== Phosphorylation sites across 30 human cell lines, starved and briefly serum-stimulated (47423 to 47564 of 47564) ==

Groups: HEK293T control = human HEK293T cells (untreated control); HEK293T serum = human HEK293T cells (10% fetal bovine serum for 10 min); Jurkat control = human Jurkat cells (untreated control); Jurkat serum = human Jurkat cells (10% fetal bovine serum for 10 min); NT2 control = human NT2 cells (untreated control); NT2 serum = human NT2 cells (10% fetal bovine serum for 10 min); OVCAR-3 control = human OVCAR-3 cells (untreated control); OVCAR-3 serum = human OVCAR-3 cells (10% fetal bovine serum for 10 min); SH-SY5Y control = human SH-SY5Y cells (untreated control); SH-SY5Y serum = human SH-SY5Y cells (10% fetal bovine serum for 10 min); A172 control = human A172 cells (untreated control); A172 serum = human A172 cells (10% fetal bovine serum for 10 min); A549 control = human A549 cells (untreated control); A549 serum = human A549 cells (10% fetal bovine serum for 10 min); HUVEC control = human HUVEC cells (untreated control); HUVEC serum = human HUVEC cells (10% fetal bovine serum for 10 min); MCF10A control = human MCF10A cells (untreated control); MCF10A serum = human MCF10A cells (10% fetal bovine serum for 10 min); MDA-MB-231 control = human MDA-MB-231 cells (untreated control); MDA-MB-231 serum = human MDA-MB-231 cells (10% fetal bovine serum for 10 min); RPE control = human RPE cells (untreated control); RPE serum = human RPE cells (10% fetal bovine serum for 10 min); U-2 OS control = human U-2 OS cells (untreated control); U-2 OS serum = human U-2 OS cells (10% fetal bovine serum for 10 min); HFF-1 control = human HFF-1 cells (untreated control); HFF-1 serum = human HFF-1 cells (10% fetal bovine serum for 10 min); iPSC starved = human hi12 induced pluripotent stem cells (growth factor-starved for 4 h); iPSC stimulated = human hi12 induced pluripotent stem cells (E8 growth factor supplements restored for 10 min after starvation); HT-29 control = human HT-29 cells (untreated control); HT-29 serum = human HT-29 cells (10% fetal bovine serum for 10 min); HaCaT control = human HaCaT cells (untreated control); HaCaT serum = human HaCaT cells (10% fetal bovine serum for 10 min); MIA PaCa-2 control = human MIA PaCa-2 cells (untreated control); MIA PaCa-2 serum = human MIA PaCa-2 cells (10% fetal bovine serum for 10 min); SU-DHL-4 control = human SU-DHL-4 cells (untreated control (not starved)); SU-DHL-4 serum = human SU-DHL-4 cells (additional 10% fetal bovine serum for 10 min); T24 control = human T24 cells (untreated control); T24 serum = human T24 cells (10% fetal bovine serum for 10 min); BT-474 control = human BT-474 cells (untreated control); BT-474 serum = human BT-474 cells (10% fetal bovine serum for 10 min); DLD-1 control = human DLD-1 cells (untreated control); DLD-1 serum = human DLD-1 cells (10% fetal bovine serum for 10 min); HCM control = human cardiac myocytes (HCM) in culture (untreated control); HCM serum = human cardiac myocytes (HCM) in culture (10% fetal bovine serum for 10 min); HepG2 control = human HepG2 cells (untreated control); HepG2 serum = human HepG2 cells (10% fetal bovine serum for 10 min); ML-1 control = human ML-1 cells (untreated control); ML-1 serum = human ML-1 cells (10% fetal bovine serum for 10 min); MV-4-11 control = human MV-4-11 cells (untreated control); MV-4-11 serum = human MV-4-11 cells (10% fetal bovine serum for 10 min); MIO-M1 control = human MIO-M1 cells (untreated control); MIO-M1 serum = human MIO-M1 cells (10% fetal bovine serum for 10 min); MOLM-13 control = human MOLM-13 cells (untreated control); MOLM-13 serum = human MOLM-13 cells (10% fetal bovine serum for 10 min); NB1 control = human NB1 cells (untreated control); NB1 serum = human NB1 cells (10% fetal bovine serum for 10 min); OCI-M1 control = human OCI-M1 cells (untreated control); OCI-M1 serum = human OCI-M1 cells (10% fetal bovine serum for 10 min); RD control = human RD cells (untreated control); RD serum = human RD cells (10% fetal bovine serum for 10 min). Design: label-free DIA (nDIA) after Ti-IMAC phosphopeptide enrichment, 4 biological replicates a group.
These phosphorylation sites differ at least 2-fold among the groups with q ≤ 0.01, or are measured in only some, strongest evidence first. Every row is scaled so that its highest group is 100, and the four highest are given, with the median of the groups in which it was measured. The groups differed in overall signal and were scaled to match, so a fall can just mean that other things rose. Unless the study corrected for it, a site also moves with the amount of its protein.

{"gene": "PEAK1", "residue": "S1001", "accession": "Q9H792", "description": "Inactive tyrosine-protein kinase PEAK1", "levels": "HCM control (100), HCM serum (37)"}
{"gene": "KIF26B", "residue": "S1805 and/or S1809", "accession": "Q2KJY2", "description": "Kinesin-like protein KIF26B", "levels": "SH-SY5Y control (100), NB1 control (98), SH-SY5Y serum (57), NB1 serum (45)"}
{"gene": "DIXDC1", "residue": "T6", "accession": "Q155Q3", "description": "Dixin", "levels": "HT-29 control (100), RD control (90), SH-SY5Y control (73), HT-29 serum (73), median of 6 (73)"}
{"gene": "SPG11", "residue": "S1958", "accession": "Q96JI7", "description": "Spatacsin", "levels": "SU-DHL-4 control (100), SU-DHL-4 serum (95), HaCaT control (52), HaCaT serum (44)"}
{"gene": "AICDA", "residue": "S38", "accession": "Q9GZX7", "description": "Single-stranded DNA cytosine deaminase", "levels": "SU-DHL-4 control (100), SU-DHL-4 serum (38)"}
{"gene": "EPHA5", "residue": "Y536", "accession": "P54756", "description": "Ephrin type-A receptor 5", "levels": "RPE serum (100), RPE control (85), HUVEC control (46), HUVEC serum (39)"}
{"gene": "GATA5", "residue": "S10", "accession": "Q9BWX5", "description": "Transcription factor GATA-5", "levels": "OCI-M1 serum (100), OCI-M1 control (88), ML-1 control (69), ML-1 serum (58), median of 6 (58)"}
{"gene": "SETBP1", "residue": "T365", "accession": "Q9Y6X0", "description": "SET-binding protein", "levels": "HaCaT serum (100), HaCaT control (41)"}
{"gene": "DUSP4", "residue": "Y383", "accession": "Q13115", "description": "Dual specificity protein phosphatase 4", "levels": "RD control (100), RD serum (40)"}
{"gene": "ITGB6", "residue": "T758", "accession": "P18564", "description": "Integrin beta-6", "levels": "MCF10A serum (100), MCF10A control (36)"}
{"gene": "CASZ1", "residue": "S987", "accession": "Q86V15", "description": "Zinc finger protein castor homolog 1", "levels": "HaCaT serum (100), BT-474 control (63), BT-474 serum (57), HaCaT control (36)"}
{"gene": "RIF1", "residue": "T1518", "accession": "Q5UIP0", "description": "Telomere-associated protein RIF1", "levels": "OVCAR-3 control (100), OVCAR-3 serum (86), MIA PaCa-2 control (49), MIA PaCa-2 serum (38)"}
{"gene": "WWC1", "residue": "S255", "accession": "Q8IX03", "description": "Protein KIBRA", "levels": "BT-474 serum (100), A549 control (90), A549 serum (86), BT-474 control (79), median of 8 (67)"}
{"gene": "SMAP2", "residue": "S237", "accession": "Q8WU79", "description": "Stromal membrane-associated protein 2", "levels": "HCM control (100), HCM serum (40)"}
{"gene": "SUSD5", "residue": "S105", "accession": "O60279", "description": "Sushi domain-containing protein 5", "levels": "T24 serum (100), HUVEC control (80), T24 control (78), HUVEC serum (55), median of 6 (55)"}
{"gene": "STYXL2", "residue": "S602", "accession": "Q5VZP5", "description": "Serine/threonine/tyrosine-interacting-like protein 2", "levels": "RD control (100), RD serum (39)"}
{"gene": "VPS28", "residue": "Y21", "accession": "Q9UK41", "description": "Vacuolar protein sorting-associated protein 28 homolog", "levels": "MOLM-13 serum (100), MV-4-11 control (88), MV-4-11 serum (83), MOLM-13 control (80), median of 6 (80)"}
{"gene": "ZNF750", "residue": "S535", "accession": "Q32MQ0", "description": "Zinc finger protein 750", "levels": "BT-474 serum (100), BT-474 control (94), MCF10A serum (52), MCF10A control (50)"}
{"gene": "CRIM1", "residue": "Y1033", "accession": "Q9NZV1", "description": "Cysteine-rich motor neuron 1 protein", "levels": "HCM serum (100), HCM control (92), HUVEC serum (63), HUVEC control (47)"}
{"gene": "STAC2", "residue": "S78", "accession": "Q6ZMT1", "description": "SH3 and cysteine-rich domain-containing protein 2", "levels": "BT-474 serum (100), BT-474 control (44)"}
{"gene": "GSK3A", "residue": "S41", "accession": "P49840", "description": "Glycogen synthase kinase-3 alpha", "levels": "RD control (100), RD serum (89), OCI-M1 control (49), OCI-M1 serum (42)"}
{"gene": "PPP3CA", "residue": "S434", "accession": "Q08209", "description": "Protein phosphatase 3 catalytic subunit alpha", "levels": "MCF10A control (100), MCF10A serum (38)"}
{"gene": "PHOX2B", "residue": "T61", "accession": "Q99453", "description": "Paired mesoderm homeobox protein 2B", "levels": "SH-SY5Y control (100), SH-SY5Y serum (91), NB1 control (51), NB1 serum (38)"}
{"gene": "APOBR", "residue": "S900", "accession": "Q0VD83", "description": "Apolipoprotein B receptor", "levels": "MV-4-11 serum (100), MOLM-13 control (97), MV-4-11 control (73), MOLM-13 serum (69), median of 6 (69)"}
{"gene": "ANK3", "residue": "T2909 and/or S2912 and/or S2914", "accession": "Q12955", "description": "Ankyrin-3", "levels": "HCM control (100), HCM serum (46)"}
{"gene": "EMILIN1", "residue": "S269", "accession": "Q9Y6C2", "description": "EMILIN-1", "levels": "HFF-1 control (100), HFF-1 serum (82), HCM serum (44), HCM control (41)"}
{"gene": "CEP170", "residue": "S452", "accession": "Q5SW79", "description": "Centrosomal protein of 170 kDa", "levels": "SH-SY5Y control (100), SH-SY5Y serum (38)"}
{"gene": "FXYD6", "residue": "T84", "accession": "Q9H0Q3", "description": "FXYD domain-containing ion transport regulator 6", "levels": "NB1 control (100), NB1 serum (94), SH-SY5Y control (74), SH-SY5Y serum (41)"}
{"gene": "DONSON", "residue": "S28", "accession": "Q9NYP3", "description": "Protein downstream neighbor of Son", "levels": "OVCAR-3 serum (100), OVCAR-3 control (38)"}
{"gene": "TUBA1B", "residue": "T51", "accession": "P68363", "description": "Tubulin alpha-1B chain", "levels": "MOLM-13 control (100), OCI-M1 serum (65), OCI-M1 control (62), MOLM-13 serum (42)"}
{"gene": "HCK", "residue": "Y51", "accession": "P08631", "description": "Tyrosine-protein kinase HCK", "levels": "MV-4-11 serum (100), MV-4-11 control (66), MOLM-13 serum (52), MOLM-13 control (41)"}
{"gene": "PKN1", "residue": "T106", "accession": "Q16512", "description": "Serine/threonine-protein kinase N1", "levels": "A549 serum (100), A549 control (48)"}
{"gene": "GRAMD1B", "residue": "S53", "accession": "Q3KR37", "description": "Protein Aster-B", "levels": "NB1 control (100), NB1 serum (39)"}
{"gene": "VAX2", "residue": "S53", "accession": "Q9UIW0", "description": "Ventral anterior homeobox 2", "levels": "NB1 serum (100), NB1 control (97), HEK293T control (72), HEK293T serum (68), median of 8 (63)"}
{"gene": "RASIP1", "residue": "T111", "accession": "Q5U651", "description": "Ras-interacting protein 1", "levels": "HUVEC serum (100), HUVEC control (40)"}
{"gene": "RB1", "residue": "S347", "accession": "P06400", "description": "Retinoblastoma-associated protein", "levels": "SU-DHL-4 control (100), SU-DHL-4 serum (72), MOLM-13 control (48), MOLM-13 serum (37)"}
{"gene": "PRKDC", "residue": "S3792", "accession": "P78527", "description": "DNA-dependent protein kinase catalytic subunit", "levels": "OCI-M1 serum (100), OCI-M1 control (97), SU-DHL-4 control (76), SU-DHL-4 serum (65), median of 6 (65)"}
{"gene": "CTTNBP2", "residue": "S377", "accession": "Q8WZ74", "description": "Cortactin-binding protein 2", "levels": "U-2 OS serum (100), U-2 OS control (89), iPSC stimulated (47), iPSC starved (39)"}
{"gene": "TRIP6", "residue": "S215", "accession": "Q15654", "description": "Thyroid receptor-interacting protein 6", "levels": "MIO-M1 serum (100), MIO-M1 control (42)"}
{"gene": "ARHGEF6", "residue": "S150", "accession": "Q15052", "description": "Rho guanine nucleotide exchange factor 6", "levels": "MV-4-11 serum (100), SU-DHL-4 serum (57), MV-4-11 control (48), Jurkat serum (45), median of 6 (45)"}
{"gene": "LMF2", "residue": "S698", "accession": "Q9BU23", "description": "Lipase maturation factor 2", "levels": "T24 serum (100), T24 control (45)"}
{"gene": "ARHGEF37", "residue": "S251", "accession": "A1IGU5", "description": "Rho guanine nucleotide exchange factor 37", "levels": "OVCAR-3 control (100), MCF10A serum (88), OVCAR-3 serum (80), HaCaT control (77), median of 6 (77)"}
{"gene": "KIFC3", "residue": "S813", "accession": "Q9BVG8", "description": "Kinesin-like protein KIFC3", "levels": "OVCAR-3 control (100), OVCAR-3 serum (49)"}
{"gene": "PFKL", "residue": "S720", "accession": "P17858", "description": "ATP-dependent 6-phosphofructokinase, liver type", "levels": "MOLM-13 serum (100), MOLM-13 control (75), OCI-M1 control (43), OCI-M1 serum (41)"}
{"gene": "MAP7D1", "residue": "S483", "accession": "Q3KQU3", "description": "MAP7 domain-containing protein 1", "levels": "RPE control (100), RPE serum (38)"}
{"gene": "HNRNPD", "residue": "T193", "accession": "Q14103", "description": "Heterogeneous nuclear ribonucleoprotein D0", "levels": "HaCaT serum (100), ML-1 serum (97), OVCAR-3 serum (89), HEK293T serum (89), median of 10 (86)"}
{"gene": "EIF4B", "residue": "T461 and/or S462", "accession": "P23588", "description": "Eukaryotic translation initiation factor 4B", "levels": "HUVEC serum (100), HUVEC control (40)"}
{"gene": "ZC3H12B", "residue": "S491", "accession": "Q5HYM0", "description": "Probable ribonuclease ZC3H12B", "levels": "HFF-1 serum (100), HFF-1 control (38)"}
{"gene": "ANKIB1", "residue": "T1075", "accession": "Q9P2G1", "description": "Ankyrin repeat and IBR domain-containing protein 1", "levels": "OCI-M1 serum (100), OCI-M1 control (40)"}
{"gene": "CRACD", "residue": "S969", "accession": "Q6ZU35", "description": "Capping protein-inhibiting regulator of actin dynamics", "levels": "U-2 OS serum (100), U-2 OS control (39)"}
{"gene": "CTR9", "residue": "S1102", "accession": "Q6PD62", "description": "RNA polymerase-associated protein CTR9 homolog", "levels": "OVCAR-3 control (100), OVCAR-3 serum (97), SH-SY5Y serum (41), SH-SY5Y control (40)"}
{"gene": "DLGAP1", "residue": "S412", "accession": "O14490", "description": "Disks large-associated protein 1", "levels": "HCM serum (100), HCM control (40)"}
{"gene": "PDZD2", "residue": "S320", "accession": "O15018", "description": "PDZ domain-containing protein 2", "levels": "BT-474 control (100), BT-474 serum (80), NB1 control (78), NB1 serum (47)"}
{"gene": "APC2", "residue": "S1906", "accession": "O95996", "description": "Adenomatous polyposis coli protein 2", "levels": "NB1 control (100), NB1 serum (39)"}
{"gene": "LILRB1", "residue": "S582", "accession": "Q8NHL6", "description": "Leukocyte immunoglobulin-like receptor subfamily B member 1", "levels": "SU-DHL-4 serum (100), SU-DHL-4 control (45)"}
{"gene": "GANAB", "residue": "T440", "accession": "Q14697", "description": "Neutral alpha-glucosidase AB", "levels": "MOLM-13 serum (100), MOLM-13 control (85), OCI-M1 serum (47), OCI-M1 control (45)"}
{"gene": "PTPN6", "residue": "S116", "accession": "P29350", "description": "Tyrosine-protein phosphatase non-receptor type 6", "levels": "MOLM-13 serum (100), MOLM-13 control (73), SU-DHL-4 serum (55), OCI-M1 control (42), median of 6 (42)"}
{"gene": "GRAMD1B", "residue": "T56", "accession": "Q3KR37", "description": "Protein Aster-B", "levels": "NB1 control (100), NB1 serum (42)"}
{"gene": "CASP7", "residue": "S47", "accession": "P55210", "description": "Caspase-7", "levels": "A549 control (100), A549 serum (72), OVCAR-3 serum (49), OVCAR-3 control (40)"}
{"gene": "VSIG10L2", "residue": "S158", "accession": "P0DP72", "description": "V-set and immunoglobulin domain-containing protein 10-like 2", "levels": "MDA-MB-231 serum (100), MDA-MB-231 control (47)"}
{"gene": "NR3C2", "residue": "S263", "accession": "P08235", "description": "Mineralocorticoid receptor", "levels": "U-2 OS serum (100), U-2 OS control (41)"}
{"gene": "NOP56", "residue": "S502", "accession": "O00567", "description": "Nucleolar protein 56", "levels": "iPSC stimulated (100), DLD-1 serum (71), DLD-1 control (68), iPSC starved (62), median of 6 (62)"}
{"gene": "MAGEB6", "residue": "S156", "accession": "Q8N7X4", "description": "Melanoma-associated antigen B6", "levels": "ML-1 control (100), ML-1 serum (96), U-2 OS serum (69), U-2 OS control (41)"}
{"gene": "CEP250", "residue": "T2102", "accession": "Q9BV73", "description": "Centrosome-associated protein CEP250", "levels": "U-2 OS control (100), U-2 OS serum (39)"}
{"gene": "RASD2", "residue": "S6", "accession": "Q96D21", "description": "GTP-binding protein Rhes", "levels": "ML-1 serum (100), ML-1 control (47)"}
{"gene": "PASK", "residue": "S1277", "accession": "Q96RG2", "description": "PAS domain-containing serine/threonine-protein kinase", "levels": "iPSC stimulated (100), Jurkat serum (84), iPSC starved (80), NT2 control (61), median of 6 (61)"}
{"gene": "ZC3H4", "residue": "Y169", "accession": "Q9UPT8", "description": "Zinc finger CCCH domain-containing protein 4", "levels": "OVCAR-3 serum (100), OVCAR-3 control (39)"}
{"gene": "CD84", "residue": "Y341", "accession": "Q9UIB8", "description": "SLAM family member 5", "levels": "SU-DHL-4 control (100), SU-DHL-4 serum (43)"}
{"gene": "CLSPN", "residue": "T955", "accession": "Q9HAW4", "description": "Claspin", "levels": "NT2 control (100), NT2 serum (63), DLD-1 serum (53), Jurkat serum (51), median of 8 (48)"}
{"gene": "PIK3C2A", "residue": "S1412", "accession": "O00443", "description": "Phosphatidylinositol 4-phosphate 3-kinase C2 domain-containing subunit alpha", "levels": "OVCAR-3 control (100), OVCAR-3 serum (39)"}
{"gene": "SHANK3", "residue": "S1709", "accession": "Q9BYB0", "description": "SH3 and multiple ankyrin repeat domains protein 3", "levels": "HUVEC control (100), HUVEC serum (45)"}
{"gene": "IRS1", "residue": "S639", "accession": "P35568", "description": "Insulin receptor substrate 1", "levels": "HCM serum (100), HCM control (51), RD serum (47), RD control (45)"}
{"gene": "MYO1F", "residue": "Y743", "accession": "O00160", "description": "Unconventional myosin-If", "levels": "MV-4-11 serum (100), MV-4-11 control (74), MOLM-13 serum (70), MOLM-13 control (42)"}
{"gene": "H4C1", "residue": "Y99", "accession": "P62805", "description": "Histone H4", "levels": "HT-29 serum (100), HT-29 control (99), A549 control (75), A549 serum (41)"}
{"gene": "SYN1", "residue": "T436", "accession": "P17600", "description": "Synapsin-1", "levels": "SH-SY5Y control (100), NB1 control (57), SH-SY5Y serum (52), NB1 serum (43)"}
{"gene": "PSMD4", "residue": "S115", "accession": "P55036", "description": "26S proteasome non-ATPase regulatory subunit 4", "levels": "MOLM-13 serum (100), MV-4-11 serum (94), OCI-M1 control (94), OCI-M1 serum (82), median of 6 (82)"}
{"gene": "MAML1", "residue": "S120", "accession": "Q92585", "description": "Mastermind-like protein 1", "levels": "A549 control (100), iPSC stimulated (89), MCF10A serum (85), iPSC starved (76), median of 10 (68)"}
{"gene": "NAB2", "residue": "T220", "accession": "Q15742", "description": "NGFI-A-binding protein 2", "levels": "Jurkat serum (100), A172 serum (99), A172 control (87), Jurkat control (41)"}
{"gene": "MAP2", "residue": "S817", "accession": "P11137", "description": "Microtubule-associated protein 2", "levels": "NB1 serum (100), NB1 control (42)"}
{"gene": "ZNF618", "residue": "S22", "accession": "Q5T7W0", "description": "Zinc finger protein 618", "levels": "SH-SY5Y serum (100), SH-SY5Y control (50)"}
{"gene": "DLG1", "residue": "S443", "accession": "Q12959", "description": "Disks large homolog 1", "levels": "ML-1 serum (100), ML-1 control (41)"}
{"gene": "DOK2", "residue": "Y402", "accession": "O60496", "description": "Docking protein 2", "levels": "MOLM-13 control (100), MV-4-11 control (81), MV-4-11 serum (54), MOLM-13 serum (40)"}
{"gene": "AGAP2", "residue": "S581", "accession": "Q99490", "description": "Arf-GAP with GTPase, ANK repeat and PH domain-containing protein 2", "levels": "Jurkat serum (100), Jurkat control (44)"}
{"gene": "WIPF3", "residue": "T453", "accession": "A6NGB9", "description": "WAS/WASL-interacting protein family member 3", "levels": "SH-SY5Y control (100), SH-SY5Y serum (87), iPSC starved (75), iPSC stimulated (44)"}
{"gene": "MATCAP1", "residue": "S118", "accession": "Q68EN5", "description": "Microtubule-associated tyrosine carboxypeptidase 1", "levels": "NB1 control (100), NB1 serum (43)"}
{"gene": "RAB3IP", "residue": "T268", "accession": "Q96QF0", "description": "Rab-3A-interacting protein", "levels": "SH-SY5Y control (100), SH-SY5Y serum (42)"}
{"gene": "ZC3H13", "residue": "S1056", "accession": "Q5T200", "description": "Zinc finger CCCH domain-containing protein 13", "levels": "SU-DHL-4 control (100), SU-DHL-4 serum (41)"}
{"gene": "DPYSL5", "residue": "S538", "accession": "Q9BPU6", "description": "Dihydropyrimidinase-related protein 5", "levels": "SH-SY5Y serum (100), HEK293T serum (64), SH-SY5Y control (61), HEK293T control (43)"}
{"gene": "PCLO", "residue": "S1442", "accession": "Q9Y6V0", "description": "Protein piccolo", "levels": "SH-SY5Y control (100), A172 control (94), A172 serum (82), SH-SY5Y serum (67), median of 6 (67)"}
{"gene": "WASF1", "residue": "T16", "accession": "Q92558", "description": "Actin-binding protein WASF1", "levels": "A549 control (100), A549 serum (46)"}
{"gene": "SERPINB5", "residue": "S82", "accession": "P36952", "description": "Serpin B5", "levels": "HaCaT control (100), HaCaT serum (83), MCF10A serum (50), MCF10A control (43)"}
{"gene": "HIRA", "residue": "Y188", "accession": "P54198", "description": "Protein HIRA", "levels": "MDA-MB-231 control (100), MDA-MB-231 serum (44)"}
{"gene": "HSPA8", "residue": "Y443", "accession": "P11142", "description": "Heat shock cognate 71 kDa protein", "levels": "A172 control (100), A549 control (92), A549 serum (87), A172 serum (47)"}
{"gene": "PKP2", "residue": "Y626", "accession": "Q99959", "description": "Plakophilin-2", "levels": "MCF10A control (100), MCF10A serum (86), HaCaT serum (74), HaCaT control (48)"}
{"gene": "KMT2D", "residue": "S48", "accession": "O14686", "description": "Histone-lysine N-methyltransferase 2D", "levels": "OCI-M1 serum (100), OCI-M1 control (81), MOLM-13 serum (64), MOLM-13 control (47)"}
{"gene": "APOL3", "residue": "S315", "accession": "O95236", "description": "Apolipoprotein L3", "levels": "T24 serum (100), T24 control (42)"}
{"gene": "SHANK3", "residue": "S877", "accession": "Q9BYB0", "description": "SH3 and multiple ankyrin repeat domains protein 3", "levels": "HUVEC serum (100), HUVEC control (49)"}
{"gene": "FKBP8", "residue": "S358", "accession": "Q14318", "description": "Peptidyl-prolyl cis-trans isomerase FKBP8", "levels": "Jurkat control (100), Jurkat serum (44)"}
{"gene": "CLK1", "residue": "T342", "accession": "P49759", "description": "Dual specificity protein kinase CLK1", "levels": "U-2 OS serum (100), U-2 OS control (45)"}
{"gene": "NUDT11", "residue": "S159", "accession": "Q96G61", "description": "Diphosphoinositol polyphosphate phosphohydrolase 3-beta", "levels": "HEK293T serum (100), HEK293T control (93), NT2 control (75), NT2 serum (66), median of 6 (66)"}
{"gene": "DIAPH3", "residue": "S1173", "accession": "Q9NSV4", "description": "Protein diaphanous homolog 3", "levels": "MDA-MB-231 serum (100), MDA-MB-231 control (49)"}
{"gene": "SASH1", "residue": "S170", "accession": "O94885", "description": "SAM and SH3 domain-containing protein 1", "levels": "MCF10A serum (100), MCF10A control (48)"}
{"gene": "NCKAP5", "residue": "S128", "accession": "O14513", "description": "Nck-associated protein 5", "levels": "OVCAR-3 control (100), OVCAR-3 serum (79), T24 control (46), T24 serum (45)"}
{"gene": "MEFV", "residue": "S575", "accession": "O15553", "description": "Pyrin", "levels": "HT-29 control (100), HT-29 serum (76), MCF10A control (67), RPE control (66), median of 6 (66)"}
{"gene": "SLC7A8", "residue": "T522", "accession": "Q9UHI5", "description": "Large neutral amino acids transporter small subunit 2", "levels": "iPSC stimulated (100), iPSC starved (46)"}
{"gene": "NUDCD2", "residue": "Y145", "accession": "Q8WVJ2", "description": "NudC domain-containing protein 2", "levels": "SU-DHL-4 serum (100), SU-DHL-4 control (44)"}
{"gene": "ABLIM3", "residue": "S337", "accession": "O94929", "description": "Actin-binding LIM protein 3", "levels": "RD serum (100), RD control (43)"}
{"gene": "CTNNA2", "residue": "S6", "accession": "P26232", "description": "Catenin alpha-2", "levels": "SH-SY5Y control (100), SH-SY5Y serum (84), NB1 control (48), NB1 serum (47)"}
{"gene": "CRYBG2", "residue": "S440", "accession": "Q8N1P7", "description": "Beta/gamma crystallin domain-containing protein 2", "levels": "DLD-1 serum (100), DLD-1 control (45)"}
{"gene": "C15orf39", "residue": "S108", "accession": "Q6ZRI6", "description": "Uncharacterized protein C15orf39", "levels": "Jurkat control (100), Jurkat serum (46)"}
{"gene": "KRT81", "residue": "T287", "accession": "Q14533", "description": "Keratin, type II cuticular Hb1", "levels": "MCF10A serum (100), MCF10A control (47)"}
{"gene": "MAGI2", "residue": "S703", "accession": "Q86UL8", "description": "Membrane-associated guanylate kinase, WW and PDZ domain-containing protein 2", "levels": "HFF-1 control (100), HFF-1 serum (44)"}
{"gene": "OCLN", "residue": "S445", "accession": "Q16625", "description": "Occludin", "levels": "DLD-1 control (100), DLD-1 serum (83), BT-474 control (62), BT-474 serum (46)"}
{"gene": "HNRNPM", "residue": "S452", "accession": "P52272", "description": "Heterogeneous nuclear ribonucleoprotein M", "levels": "SU-DHL-4 serum (100), SU-DHL-4 control (100), OVCAR-3 control (52), OVCAR-3 serum (45)"}
{"gene": "L1TD1", "residue": "T793", "accession": "Q5T7N2", "description": "LINE-1 type transposase domain-containing protein 1", "levels": "iPSC starved (100), iPSC stimulated (87), NT2 serum (65), NT2 control (49)"}
{"gene": "ALK", "residue": "S1086", "accession": "Q9UM73", "description": "ALK tyrosine kinase receptor", "levels": "NB1 serum (100), NB1 control (45)"}
{"gene": "FAM114A1", "residue": "S263", "accession": "Q8IWE2", "description": "Protein NOXP20", "levels": "ML-1 control (100), MIO-M1 control (87), ML-1 serum (61), MIO-M1 serum (47)"}
{"gene": "PDE3A", "residue": "S293", "accession": "Q14432", "description": "cGMP-inhibited 3',5'-cyclic phosphodiesterase 3A", "levels": "ML-1 control (100), ML-1 serum (46)"}
{"gene": "TSC22D4", "residue": "S207", "accession": "Q9Y3Q8", "description": "TSC22 domain family protein 4", "levels": "MIO-M1 control (100), ML-1 serum (62), ML-1 control (57), MIO-M1 serum (46)"}
{"gene": "NIBAN2", "residue": "S72", "accession": "Q96TA1", "description": "Protein Niban 2", "levels": "HT-29 serum (100), DLD-1 serum (70), HT-29 control (69), DLD-1 control (47)"}
{"gene": "NLGN3", "residue": "S745", "accession": "Q9NZ94", "description": "Neuroligin-3", "levels": "iPSC starved (100), iPSC stimulated (82), NB1 control (65), SH-SY5Y control (56), median of 8 (55)"}
{"gene": "TBC1D10B", "residue": "S656 and/or S657", "accession": "Q4KMP7", "description": "TBC1 domain family member 10B", "levels": "DLD-1 control (100), DLD-1 serum (48)"}
{"gene": "ARHGEF7", "residue": "S124", "accession": "Q14155", "description": "Rho guanine nucleotide exchange factor 7", "levels": "HUVEC control (100), HUVEC serum (45)"}
{"gene": "MAP3K21", "residue": "S546", "accession": "Q5TCX8", "description": "Mitogen-activated protein kinase kinase kinase 21", "levels": "HEK293T control (100), HEK293T serum (49)"}
{"gene": "CEND1", "residue": "T83", "accession": "Q8N111", "description": "Cell cycle exit and neuronal differentiation protein 1", "levels": "NB1 control (100), NB1 serum (45)"}
{"gene": "HMGB3", "residue": "S14", "accession": "O15347", "description": "High mobility group protein B3", "levels": "MOLM-13 control (100), MOLM-13 serum (48)"}
{"gene": "ZSCAN10", "residue": "S227", "accession": "Q96SZ4", "description": "Zinc finger and SCAN domain-containing protein 10", "levels": "iPSC stimulated (100), iPSC starved (46)"}
{"gene": "AMPH", "residue": "S276", "accession": "P49418", "description": "Amphiphysin", "levels": "A172 control (100), A172 serum (48)"}
{"gene": "FOXK2", "residue": "S599", "accession": "Q01167", "description": "Forkhead box protein K2", "levels": "OCI-M1 control (100), OCI-M1 serum (91), NB1 control (67), NB1 serum (48)"}
{"gene": "ITCH", "residue": "S4", "accession": "Q96J02", "description": "E3 ubiquitin-protein ligase Itchy homolog", "levels": "HFF-1 control (100), HFF-1 serum (60), T24 serum (56), T24 control (48)"}
{"gene": "DSG3", "residue": "T980", "accession": "P32926", "description": "Desmoglein-3", "levels": "MCF10A control (100), MCF10A serum (47)"}
{"gene": "SLC38A10", "residue": "S882", "accession": "Q9HBR0", "description": "Solute carrier family 38 member 10", "levels": "HFF-1 serum (100), HFF-1 control (98), RPE control (57), RPE serum (46)"}
{"gene": "SIPA1L1", "residue": "S1443", "accession": "O43166", "description": "Signal-induced proliferation-associated 1-like protein 1", "levels": "RD control (100), RD serum (48)"}
{"gene": "BTK", "residue": "Y361", "accession": "Q06187", "description": "Tyrosine-protein kinase BTK", "levels": "MV-4-11 serum (100), MOLM-13 control (88), MOLM-13 serum (86), MV-4-11 control (79), median of 8 (75)"}
{"gene": "PRKCD", "residue": "T605", "accession": "Q05655", "description": "Protein kinase C delta type", "levels": "MOLM-13 serum (100), MOLM-13 control (91), SU-DHL-4 control (85), SU-DHL-4 serum (54), median of 6 (54)"}
{"gene": "TRIM29", "residue": "S540", "accession": "Q14134", "description": "Tripartite motif-containing protein 29", "levels": "HaCaT control (100), MCF10A serum (67), HaCaT serum (60), MCF10A control (49)"}
{"gene": "TOMM34", "residue": "S280", "accession": "Q15785", "description": "Mitochondrial import receptor subunit TOM34", "levels": "Jurkat serum (100), Jurkat control (49)"}
{"gene": "IFIH1", "residue": "T672", "accession": "Q9BYX4", "description": "Interferon-induced helicase C domain-containing protein 1", "levels": "OVCAR-3 control (100), OVCAR-3 serum (50)"}
{"gene": "AHI1", "residue": "S507", "accession": "Q8N157", "description": "Jouberin", "levels": "MIA PaCa-2 serum (100), MIA PaCa-2 control (48)"}
{"gene": "ITGAL", "residue": "S1140", "accession": "P20701", "description": "Integrin alpha-L", "levels": "MV-4-11 serum (100), MV-4-11 control (87), MOLM-13 serum (74), MOLM-13 control (49)"}
{"gene": "MAPT", "residue": "S555", "accession": "P10636", "description": "Microtubule-associated protein tau", "levels": "NB1 serum (100), NB1 control (48)"}
{"gene": "CZIB", "residue": "T82", "accession": "Q9NWV4", "description": "CXXC motif containing zinc binding protein", "levels": "HEK293T serum (100), HEK293T control (49)"}